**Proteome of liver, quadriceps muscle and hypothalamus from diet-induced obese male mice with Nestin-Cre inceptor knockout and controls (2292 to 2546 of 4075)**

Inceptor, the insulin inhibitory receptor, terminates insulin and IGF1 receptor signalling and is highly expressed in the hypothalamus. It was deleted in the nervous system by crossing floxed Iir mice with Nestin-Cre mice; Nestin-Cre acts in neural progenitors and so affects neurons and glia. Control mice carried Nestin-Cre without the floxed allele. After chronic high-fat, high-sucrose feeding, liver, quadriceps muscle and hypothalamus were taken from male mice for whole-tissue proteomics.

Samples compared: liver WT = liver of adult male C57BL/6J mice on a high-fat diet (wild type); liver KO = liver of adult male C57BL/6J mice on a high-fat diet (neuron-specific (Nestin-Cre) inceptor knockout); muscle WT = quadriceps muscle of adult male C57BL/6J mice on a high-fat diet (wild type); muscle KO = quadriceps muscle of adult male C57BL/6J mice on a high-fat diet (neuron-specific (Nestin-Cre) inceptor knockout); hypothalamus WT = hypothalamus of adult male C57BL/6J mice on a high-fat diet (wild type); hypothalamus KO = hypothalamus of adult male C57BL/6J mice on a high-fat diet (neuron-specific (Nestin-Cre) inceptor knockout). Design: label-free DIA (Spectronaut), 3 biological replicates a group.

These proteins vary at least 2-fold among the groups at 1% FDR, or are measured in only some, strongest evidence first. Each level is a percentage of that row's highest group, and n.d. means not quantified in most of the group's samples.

gene,accession,description,liver WT,liver KO,muscle WT,muscle KO,hypothalamus WT,hypothalamus KO
Cygb,Q9CX80,Cytoglobin,27,29,23,25,95,100
Pml,Q60953,Protein PML,37,100,n.d.,n.d.,11,13
Esd,Q9R0P3,S-formylglutathione hydrolase,100,84,25,35,36,37
Copb2,O55029,Coatomer subunit beta',100,94,32,32,36,38
Plxna1,P70206,Plexin-A1,19,9,28,14,100,89
Hspa13,Q8BM72,Heat shock 70 kDa protein 13,71,87,24,27,98,100
Iqgap1,Q9JKF1,Ras GTPase-activating-like protein IQGAP1,100,91,79,80,27,30
Nrp1,P97333,Neuropilin-1,12,42,64,n.d.,100,96
Exoc1,Q8R3S6,Exocyst complex component 1,42,44,24,22,100,89
Prkd1,Q62101,Serine/threonine-protein kinase D1,98,90,n.d.,100,15,15
Slc25a42,Q8R0Y8,Mitochondrial coenzyme A transporter SLC25A42,100,89,76,93,21,22
Crtc1,Q68ED7,CREB-regulated transcription coactivator 1,11,9,n.d.,n.d.,100,93
Ndufb5,Q9CQH3,"NADH dehydrogenase [ubiquinone] 1 beta subcomplex subunit 5, mitochondrial",27,18,100,84,43,49
Ces2g,E9PV38,Carboxylic ester hydrolase,92,100,10,10,n.d.,n.d.
Emd,O08579,Emerin,27,19,52,69,89,100
Fubp1,A0A0G2JGW9,"Isoform of Q91WJ8, Far upstream element-binding protein 1",34,24,14,21,93,100
Cyp2a12,P56593,Cytochrome P450 2A12,49,100,14,n.d.,6,11
Rbm15,Q0VBL3,RNA-binding protein 15,100,92,24,25,35,30
Rasip1,Q3U0S6,Ras-interacting protein 1,56,100,63,81,13,14
Pon2,Q62086,Serum paraoxonase/arylesterase 2,82,82,100,87,27,29
Apc,B2RUG9,"Isoform of Q61315, Adenomatosis polyposis coli",9,10,n.d.,n.d.,100,83
Paox,Q8C0L6,Peroxisomal N(1)-acetyl-spermine/spermidine oxidase,20,29,100,99,58,59
Rapgef1,A0A5F8MPI9,"Isoform of Q3UHC1, Rap guanine nucleotide exchange factor (GEF) 1",17,11,56,n.d.,100,91
Mboat7,Q8CHK3,Membrane-bound acylglycerophosphatidylinositol O-acyltransferase MBOAT7,59,69,16,12,100,92
Tha1,Q6XPS7,Beta_elim_lyase domain-containing protein,51,57,100,97,21,22
Itsn1,Q9Z0R4,Intersectin-1,29,35,48,43,100,92
Sh3glb1,Q9JK48,Endophilin-B1,19,22,66,100,74,75
Haao,Q78JT3,"3-hydroxyanthranilate 3,4-dioxygenase",100,56,7,n.d.,n.d.,n.d.
Dad1,P61804,Dolichyl-diphosphooligosaccharide--protein glycosyltransferase subunit DAD1,100,76,n.d.,n.d.,15,13
Ppip5k1,A2ARP1,Inositol hexakisphosphate and diphosphoinositol-pentakisphosphate kinase 1,13,6,100,83,47,52
Vti1b,O88384,Vesicle transport through interaction with t-SNAREs homolog 1B,27,15,n.d.,n.d.,100,94
Fam114a1,Q9D281,Protein Noxp20,85,100,n.d.,n.d.,12,13
Taldo1,Q93092,Transaldolase,100,74,25,29,60,65
Uprt,B1AVZ0,Uracil phosphoribosyltransferase homolog,8,14,n.d.,n.d.,99,100
Acad8,Q9D7B6,"Isobutyryl-CoA dehydrogenase, mitochondrial",100,86,72,76,28,26
Dab2,P98078,Disabled homolog 2,100,52,60,44,26,9
Hexa,P29416,Beta-hexosaminidase subunit alpha,73,100,33,21,42,50
Slc16a7,O70451,Monocarboxylate transporter 2,48,100,n.d.,n.d.,10,7
Puf60,Q3UEB3,Poly(U)-binding-splicing factor PUF60,58,69,31,28,100,99
Exoc6b,A6H5Z3,Exocyst complex component 6B,19,22,14,27,100,90
Dnajb6,O54946,DnaJ homolog subfamily B member 6,10,11,n.d.,n.d.,90,100
Osbpl2,Q8BX94,Oxysterol-binding protein-related protein 2,20,23,n.d.,n.d.,100,97
Adcy9,P51830,Adenylate cyclase type 9,20,20,46,40,99,100
Mrpl30,Q9D7N6,Large ribosomal subunit protein uL30m,100,73,66,48,31,21
Echs1,Q8BH95,"Enoyl-CoA hydratase, mitochondrial",100,92,37,44,27,26
Sec24d,Q6NXL1,"Sec24-related gene family, member D (S. cerevisiae)",100,62,n.d.,n.d.,17,9
Cfi,Q61129,Complement factor I,100,97,56,76,11,10
Pik3c3,Q6PF93,Phosphatidylinositol 3-kinase catalytic subunit type 3,37,21,n.d.,n.d.,81,100
Ube2d3/Ube2d2,P61079,Ubiquitin-conjugating enzyme E2 D3,25,24,100,93,51,63
Tnrc6b,Q8BKI2,Trinucleotide repeat-containing gene 6B protein,34,11,n.d.,n.d.,94,100
Nat2,P50295,Arylamine N-acetyltransferase 2,100,82,n.d.,n.d.,13,14
Clybl,Q8R4N0,"Citramalyl-CoA lyase, mitochondrial",72,66,80,100,24,25
Csnk1g3,A0A494BAP2,"Isoform of Q8C4X2, Non-specific serine/threonine protein kinase",13,10,54,10,100,95
Lmnb2,P21619,Lamin-B2,28,22,25,18,100,99
Zmpste24,Q80W54,CAAX prenyl protease 1 homolog,100,89,97,97,25,26
Vrk3,Q8K3G5,Serine/threonine-protein kinase VRK3,78,100,45,50,19,20
Grin1,P35438,"Glutamate receptor ionotropic, NMDA 1",n.d.,15,n.d.,n.d.,94,100
Myh14,Q6URW6,Myosin-14,34,30,55,56,94,100
Atp9a,O70228,Probable phospholipid-transporting ATPase IIA,23,16,n.d.,n.d.,100,86
Pi4ka,E9Q3L2,Phosphatidylinositol 4-kinase alpha,40,43,8,22,99,100
Becn1,O88597,Beclin-1,15,6,n.d.,n.d.,86,100
Dis3,Q9CSH3,Exosome complex exonuclease RRP44,74,100,45,61,18,20
Tut7,Q5BLK4,Terminal uridylyltransferase 7,100,75,n.d.,n.d.,20,12
Alg2,Q9DBE8,"Alpha-1,3/1,6-mannosyltransferase ALG2",28,24,25,25,100,89
Abl2,B2RQ57,"Isoform of Q4JIM5, Tyrosine-protein kinase",19,18,59,28,100,97
Tm9sf3,Q9ET30,Transmembrane 9 superfamily member 3,90,100,41,23,53,49
Ppp1r1a,Q9ERT9,Protein phosphatase 1 regulatory subunit 1A,n.d.,n.d.,16,39,82,100
Hint2,Q9D0S9,Adenosine 5'-monophosphoramidase HINT2,100,93,22,28,35,32
Mrpl9,Q99N94,Large ribosomal subunit protein bL9m,56,70,94,100,28,16
Timm13,P62075,Mitochondrial import inner membrane translocase subunit Tim13,90,72,21,20,97,100
Stim2,P83093,Stromal interaction molecule 2,20,34,100,100,23,26
Abhd17a,Q99JW1,Alpha/beta hydrolase domain-containing protein 17A,22,8,n.d.,n.d.,100,89
Cibar1,Q8BP22,CBY1-interacting BAR domain-containing protein 1,12,n.d.,n.d.,n.d.,100,94
Cops5,O35864,COP9 signalosome complex subunit 5,25,21,37,35,88,100
C1qa,P98086,Complement C1q subcomponent subunit A,7,16,n.d.,n.d.,89,100
Dnaja2,Q9QYJ0,DnaJ homolog subfamily A member 2,27,24,50,41,89,100
Syne1,Q6ZWR6,Nesprin-1,24,27,40,34,100,96
Lrrc8c,Q8R502,Volume-regulated anion channel subunit LRRC8C,n.d.,11,n.d.,n.d.,100,99
Dpys,Q9EQF5,Dihydropyrimidinase,81,100,n.d.,n.d.,n.d.,8
Prps1,Q9D7G0,Ribose-phosphate pyrophosphokinase 1,18,20,100,97,41,38
Pcmtd1,P59913,Protein-L-isoaspartate O-methyltransferase domain-containing protein 1,100,91,55,67,30,22
Ubr1,O70481,E3 ubiquitin-protein ligase UBR1,23,24,100,100,44,43
Zyg11b,Q3UFS0,Protein zyg-11 homolog B,14,16,100,92,16,14
Chp1,P61022,Calcineurin B homologous protein 1,33,34,22,23,100,99
Ndufb4,Q9CQC7,NADH dehydrogenase [ubiquinone] 1 beta subcomplex subunit 4,31,30,100,98,47,47
Mri1,Q9CQT1,Methylthioribose-1-phosphate isomerase,78,74,79,100,29,27
Ptp4a2,O70274,Protein tyrosine phosphatase type IVA 2,21,12,100,76,17,14
Brap,Q99MP8,BRCA1-associated protein,56,100,39,12,28,27
Gbp1,Q01514,Guanylate-binding protein 1,100,61,n.d.,n.d.,n.d.,13
Strbp,Q91WM1,Spermatid perinuclear RNA-binding protein,30,10,n.d.,n.d.,88,100
Mybbp1a,Q7TPV4,Myb-binding protein 1A,69,82,78,100,27,26
Cyp2f2,P33267,Cytochrome P450 2F2,35,25,n.d.,100,n.d.,n.d.
Fxr2,Q6P5B5,"Isoform of Q9WVR4, Fragile X mental retardation syndrome-related protein 2",29,19,37,32,100,91
Frs2,Q8C180,Fibroblast growth factor receptor substrate 2,n.d.,13,n.d.,n.d.,100,74
Taok2,Q6ZQ29,Serine/threonine-protein kinase TAO2,22,14,n.d.,n.d.,100,99
Cdc37l1,Q9CZP7,Hsp90 co-chaperone Cdc37-like 1,29,41,100,84,84,77
Ndst1,Q3UHN9,Bifunctional heparan sulfate N-deacetylase/N-sulfotransferase 1,100,74,n.d.,n.d.,20,14
Galt,Q03249,Galactose-1-phosphate uridylyltransferase,100,95,43,41,17,15
Nol3,Q9D1X0,Nucleolar protein 3,n.d.,11,96,100,80,67
Ccny,Q8BGU5,Cyclin-Y,19,18,n.d.,16,76,100
Man2b1,O09159,Lysosomal alpha-mannosidase,83,100,19,11,15,18
Rp2,Q9EPK2,Protein XRP2,15,10,n.d.,n.d.,94,100
Pde4d,E9PVU7,"Isoform of Q01063, Phosphodiesterase",n.d.,7,80,n.d.,100,97
Mul1,Q8VCM5,Mitochondrial ubiquitin ligase activator of NFKB 1,42,43,78,100,21,27
Exoc7,O35250,Exocyst complex component 7,36,31,39,46,100,89
Nfib,P97863,Nuclear factor 1 B-type,100,75,42,30,20,8
Tmem245,B1AZA5,Transmembrane protein 245,21,37,100,97,43,48
Ik,Q9Z1M8,Protein Red,39,39,14,n.d.,100,94
Lrrfip1,Q3UZ39,Leucine-rich repeat flightless-interacting protein 1,89,88,100,82,23,28
Bche,Q03311,Cholinesterase,88,100,n.d.,n.d.,14,15
Myl12a,Q6ZWQ9,"Isoform of Q3THE2, Myosin, light chain 12A, regulatory, non-sarcomeric",78,52,31,27,93,100
Wdfy3,Q6VNB8,WD repeat and FYVE domain-containing protein 3,23,46,91,10,100,98
Cox5a,P12787,"Cytochrome c oxidase subunit 5A, mitochondrial",27,40,100,98,29,32
Clu,Q06890,Clusterin,55,52,29,30,100,94
Rack1,P68040,Small ribosomal subunit protein RACK1,100,97,47,53,32,33
Kif5b,Q61768,Kinesin-1 heavy chain,36,30,64,64,100,90
Psmb10,O35955,Proteasome subunit beta type-10,71,100,37,n.d.,11,15
Cycs,P62897,"Cytochrome c, somatic",25,24,86,100,33,25
Nr1i3,O35627,Nuclear receptor subfamily 1 group I member 3,26,17,n.d.,n.d.,100,65
Pcolce,Q61398,Procollagen C-endopeptidase enhancer 1,88,100,81,87,12,10
Copg2,Q9QXK3,Coatomer subunit gamma-2,100,84,33,29,57,60
Slc25a21,Q8BZ09,Mitochondrial 2-oxodicarboxylate carrier,100,58,n.d.,n.d.,14,22
Gps1,Q99LD4,COP9 signalosome complex subunit 1,30,25,49,41,100,95
Agfg1,Q8K2K6,Arf-GAP domain and FG repeat-containing protein 1,33,27,35,34,98,100
RtcA,Q9D7H3,RNA 3'-terminal phosphate cyclase,56,39,100,85,16,16
Ube3a,O08759,Ubiquitin-protein ligase E3A,35,40,100,100,78,74
Atcay,Q8BHE3,Caytaxin,16,22,n.d.,n.d.,76,100
Fam83h,Q148V8,Protein FAM83H,100,66,n.d.,n.d.,22,9
Cyb5b,Q9CQX2,Cytochrome b5 type B,77,100,24,22,25,28
Ctsb,P10605,Cathepsin B,100,96,26,33,36,35
Rpl8,P62918,Large ribosomal subunit protein uL2,97,100,54,48,32,33
Git2,Q9JLQ2,ARF GTPase-activating protein GIT2,51,58,90,100,33,29
Fubp3,A2AJ72,"Isoform of Q3TIX6, Far upstream element (FUSE)-binding protein 3",100,73,26,11,100,98
Usp15,Q8R5H1,Ubiquitin carboxyl-terminal hydrolase 15,33,31,78,100,56,58
Hip1,Q8VD75,Huntingtin-interacting protein 1,30,14,n.d.,n.d.,86,100
Gmps,Q3THK7,GMP synthase [glutamine-hydrolyzing],48,44,30,26,99,100
Slc25a46,Q9CQS4,Mitochondrial outer membrane protein SLC25A46,22,25,32,35,100,98
Dpp9,Q8BVG4,Dipeptidyl peptidase 9,48,69,100,76,25,25
Arpc3,Q9JM76,Actin-related protein 2/3 complex subunit 3,50,41,32,27,100,89
Pa2g4,P50580,Proliferation-associated protein 2G4,100,90,33,31,48,48
Mpst,Q99J99,3-mercaptopyruvate sulfurtransferase,100,83,46,51,26,29
Vps13a,Q5H8C4,Intermembrane lipid transfer protein VPS13A,30,29,76,85,85,100
Eps8,Q08509,Epidermal growth factor receptor kinase substrate 8,14,18,n.d.,n.d.,100,82
Gsr,P47791,"Glutathione reductase, mitochondrial",98,100,79,95,30,32
Eif2b5,Q8CHW4,Translation initiation factor eIF2B subunit epsilon,68,100,65,67,22,23
Fam107b,Q3TGF2,Protein FAM107B,100,45,n.d.,n.d.,13,16
Tmem9b,Q9JJR8,Transmembrane protein 9B,36,28,57,52,83,100
Ppp1ca,P62137,Serine/threonine-protein phosphatase PP1-alpha catalytic subunit,26,27,56,67,92,100
Grhpr,Q91Z53,Glyoxylate reductase/hydroxypyruvate reductase,100,93,26,29,41,38
Hap1,O35668,Huntingtin-associated protein 1,n.d.,15,n.d.,n.d.,93,100
Coq6,Q8R1S0,"Ubiquinone biosynthesis monooxygenase COQ6, mitochondrial",41,42,72,100,27,24
Irak4,Q8R4K2,Interleukin-1 receptor-associated kinase 4,27,17,n.d.,n.d.,100,n.d.
Cops7a,Q9CZ04,COP9 signalosome complex subunit 7a,17,23,29,29,90,100
Washc4,Q3UMB9,WASH complex subunit 4,67,74,23,n.d.,100,89
Vamp8,O70404,Vesicle-associated membrane protein 8,100,81,n.d.,n.d.,33,13
Actr3,Q99JY9,Actin-related protein 3,50,41,34,25,100,86
Bex2,Q9WTZ8,Protein BEX2,n.d.,7,n.d.,n.d.,100,84
Ralbp1,Q62172,RalA-binding protein 1,9,18,100,82,25,18
Acp6,Q8BP40,Lysophosphatidic acid phosphatase type 6,80,100,87,76,28,28
Crkl,P47941,Crk-like protein,31,44,100,85,59,71
Rab3gap1,Q80UJ7,Rab3 GTPase-activating protein catalytic subunit,30,27,47,37,100,89
Nt5c2,Q3V1L4,Cytosolic purine 5'-nucleotidase,32,53,17,n.d.,100,97
Rasgrp2,Q9QUG9,RAS guanyl-releasing protein 2,19,37,15,21,84,100
Lhpp,Q9D7I5,Phospholysine phosphohistidine inorganic pyrophosphate phosphatase,85,100,30,13,18,23
Eif6,O55135,Eukaryotic translation initiation factor 6,100,76,30,n.d.,22,23
Ruvbl1,P60122,RuvB-like 1,44,34,25,26,100,100
Hibch,Q8QZS1,"3-hydroxyisobutyryl-CoA hydrolase, mitochondrial",86,97,99,100,33,36
Aldh6a1,Q9EQ20,"Methylmalonate-semialdehyde/malonate-semialdehyde dehydrogenase [acylating], mitochondrial",100,99,41,44,34,30
Immt,Q8CAQ8,MICOS complex subunit Mic60,27,24,100,90,80,82
Lrch3,Q8BVU0,DISP complex protein LRCH3,25,14,n.d.,n.d.,100,97
Ndufa3,Q9CQ91,NADH dehydrogenase [ubiquinone] 1 alpha subcomplex subunit 3,18,15,31,28,98,100
Micos13,Q8R404,MICOS complex subunit MIC13,26,18,36,32,69,100
Rexo2,Q9D8S4,"Oligoribonuclease, mitochondrial",51,34,100,94,29,26
Pgd,Q9DCD0,"6-phosphogluconate dehydrogenase, decarboxylating",100,71,25,24,55,65
Mrps5,Q99N87,Small ribosomal subunit protein uS5m,100,99,40,16,32,25
Cmpk2,Q3U5Q7,"UMP-CMP kinase 2, mitochondrial",43,61,20,22,100,98
Myo9b,Q9QY06,Unconventional myosin-IXb,97,100,n.d.,n.d.,13,20
Ptcd3,Q14C51,Small ribosomal subunit protein mS39,100,96,53,49,22,22
Syt1,P46096,Synaptotagmin-1,n.d.,n.d.,n.d.,18,100,95
Thrap3,Q569Z6,Thyroid hormone receptor-associated protein 3,100,93,32,37,57,57
Rps9,Q6ZWN5,Small ribosomal subunit protein uS4,100,87,40,40,35,36
Rb1cc1,Q9ESK9,RB1-inducible coiled-coil protein 1,12,14,n.d.,n.d.,100,89
Dnajb12,Q9QYI4,DnaJ homolog subfamily B member 12,58,47,100,90,26,26
Ssrp1,Q08943,FACT complex subunit SSRP1,68,100,24,22,51,48
Ugt1a5,B2RT14,UDP-glucuronosyltransferase,100,47,10,n.d.,n.d.,n.d.
Tdrp,Q8C5P7,Testis development-related protein,24,25,15,n.d.,100,86
Mtch1,Q791T5,Mitochondrial carrier homolog 1,38,47,48,25,100,100
Exoc3,Q6KAR6,Exocyst complex component 3,21,34,n.d.,n.d.,100,91
Qsox1,Q8BND5,Sulfhydryl oxidase 1,58,59,100,77,25,24
Agfg2,Q80WC7,Arf-GAP domain and FG repeat-containing protein 2,96,82,27,24,100,92
Ndufb8,Q9D6J5,"NADH dehydrogenase [ubiquinone] 1 beta subcomplex subunit 8, mitochondrial",28,30,92,100,40,41
Rfk,Q8CFV9,Riboflavin kinase,29,37,100,97,38,33
Kif1b,Q60575,Kinesin-like protein KIF1B,50,71,100,93,30,29
Sdhaf2,Q8C6I2,"Succinate dehydrogenase assembly factor 2, mitochondrial",25,20,48,100,12,14
Rps17,P63276,Small ribosomal subunit protein eS17,100,84,37,36,36,37
Etfb,Q9DCW4,Electron transfer flavoprotein subunit beta,100,72,51,57,21,20
Erp44,Q9D1Q6,Endoplasmic reticulum resident protein 44,93,100,64,59,29,28
Zfr,O88532,Zinc finger RNA-binding protein,37,22,n.d.,n.d.,99,100
Ralgapa2,A3KGS3,Ral GTPase-activating protein subunit alpha-2,98,100,n.d.,n.d.,17,28
Usp24,B1AY13,Ubiquitin carboxyl-terminal hydrolase 24,43,42,98,100,41,39
Psmb9,P28076,Proteasome subunit beta type-9,100,100,n.d.,n.d.,15,22
Tf,Q921I1,Serotransferrin,71,65,77,100,37,27
Spryd4,Q91WK1,SPRY domain-containing protein 4,56,51,74,100,29,34
Usp12,Q9D9M2,Ubiquitin carboxyl-terminal hydrolase 12,10,9,n.d.,n.d.,100,62
Eif2s3x,Q9Z0N1,"Eukaryotic translation initiation factor 2 subunit 3, X-linked",95,100,79,78,31,36
Pkp2,Q9CQ73,Plakophilin-2,100,96,n.d.,n.d.,23,25
Prmt5,A0A0R4J049,"Isoform of Q8CIG8, Protein arginine N-methyltransferase 5",26,31,85,94,94,100
Nap1l4,Q78ZA7,Nucleosome assembly protein 1-like 4,15,21,36,50,96,100
Gsta4,P24472,Glutathione S-transferase A4,75,67,27,25,100,98
Dbt,P53395,"Lipoamide acyltransferase component of branched-chain alpha-keto acid dehydrogenase complex, mitochondrial",100,87,43,38,29,27
Ces2a,Q8QZR3,Pyrethroid hydrolase Ces2a,100,62,n.d.,n.d.,6,26
Ndufs4,Q9CXZ1,"NADH dehydrogenase [ubiquinone] iron-sulfur protein 4, mitochondrial",19,20,67,50,100,97
Tmem214,Q8BM55,Transmembrane protein 214,100,95,22,19,15,14
Vkorc1l1,Q6TEK5,Vitamin K epoxide reductase complex subunit 1-like protein 1,25,100,15,13,25,19
Tmem126b,Q9D1R1,"Complex I assembly factor TMEM126B, mitochondrial",19,60,100,61,11,21
Rps19,Q9CZX8,Small ribosomal subunit protein eS19,100,99,41,42,36,41
Pgghg,Q8BP56,Protein-glucosylgalactosylhydroxylysine glucosidase,100,66,n.d.,n.d.,13,51
Ndrg2,Q9QYG0,Protein NDRG2,28,33,70,100,85,96
Herpud2,Q9JJC9,Homocysteine-responsive endoplasmic reticulum-resident ubiquitin-like domain member 2 protein,64,100,86,68,21,11
Lrig1,P70193,Leucine-rich repeats and immunoglobulin-like domains protein 1,10,22,96,100,76,66
Tmem132b,F7BAB2,Transmembrane protein 132B,n.d.,n.d.,21,n.d.,100,100
Stard3nl,Q9DCI3,STARD3 N-terminal-like protein,n.d.,14,n.d.,n.d.,94,100
Ndufb3,Q9CQZ6,NADH dehydrogenase [ubiquinone] 1 beta subcomplex subunit 3,42,23,90,75,100,82
Fmnl2,A2APV2,Formin-like protein 2,37,41,16,20,90,100
Myo6,E9Q174,"Isoform of Q64331, Unconventional myosin-6",82,100,38,26,92,98
Tcp1,P11983,T-complex protein 1 subunit alpha,65,57,29,35,96,100
P33monox,Q9DBN4,Putative monooxygenase p33MONOX,14,15,100,41,37,35
Pten,O08586,"Phosphatidylinositol 3,4,5-trisphosphate 3-phosphatase and dual-specificity protein phosphatase PTEN",29,55,19,n.d.,100,95
Arhgef2,Q60875,Rho guanine nucleotide exchange factor 2,23,36,30,22,100,98
Eif4a3,Q91VC3,Eukaryotic initiation factor 4A-III,100,95,28,29,60,65
Nomo1,Q6GQT9,BOS complex subunit NOMO1,80,71,94,100,27,29
Tcf25,Q8R3L2,Ribosome quality control complex subunit TCF25,67,53,27,19,100,72
Slc25a31,Q3V132,ADP/ATP translocase 4,n.d.,n.d.,100,62,24,25
Lage3,Q9CR70,EKC/KEOPS complex subunit Lage3,100,73,64,60,32,32
Chmp1a,Q921W0,Charged multivesicular body protein 1a,25,25,27,24,100,99
Edf1,Q9JMG1,Endothelial differentiation-related factor 1,86,76,99,100,29,24
Strap,Q9Z1Z2,Serine-threonine kinase receptor-associated protein,38,34,76,59,99,100
Evl,P70429,Ena/VASP-like protein,19,16,n.d.,n.d.,73,100
Ewsr1,Q61545,RNA-binding protein EWS,84,63,19,13,98,100
Lcat,P16301,Phosphatidylcholine-sterol acyltransferase,100,59,n.d.,n.d.,24,14
Metap2,O08663,Methionine aminopeptidase 2,32,40,100,92,40,42
Tceal5,Q8CCT4,Transcription elongation factor A protein-like 5,10,n.d.,n.d.,n.d.,100,98
Nme7,Q9QXL8,Nucleoside diphosphate kinase homolog 7,43,13,n.d.,n.d.,100,73
Ap1g1,P22892,AP-1 complex subunit gamma-1,81,70,36,30,98,100
Gfer,P56213,FAD-linked sulfhydryl oxidase ALR,95,100,60,83,33,33
Ccdc47,Q9D024,PAT complex subunit CCDC47,86,91,100,62,26,21
Eif4ebp2,P70445,Eukaryotic translation initiation factor 4E-binding protein 2,85,100,n.d.,n.d.,38,45
Slc43a2,Q8CGA3,Large neutral amino acids transporter small subunit 4,18,18,n.d.,15,91,100
Slc35f6,Q8VE96,Solute carrier family 35 member F6,43,15,n.d.,n.d.,76,100
Uqcrfs1,Q9CR68,"Cytochrome b-c1 complex subunit Rieske, mitochondrial",30,27,100,83,63,69
Tpt1,P63028,Translationally-controlled tumor protein,30,26,93,100,66,63
Npl,Q9DCJ9,N-acetylneuraminate lyase,27,27,100,74,22,22
Map4k2,Q61161,Mitogen-activated protein kinase kinase kinase kinase 2,21,17,n.d.,n.d.,100,84
Rnf170,Q8CBG9,E3 ubiquitin-protein ligase RNF170,27,23,100,61,46,48
Hspa5,P20029,Endoplasmic reticulum chaperone BiP,100,76,27,25,51,58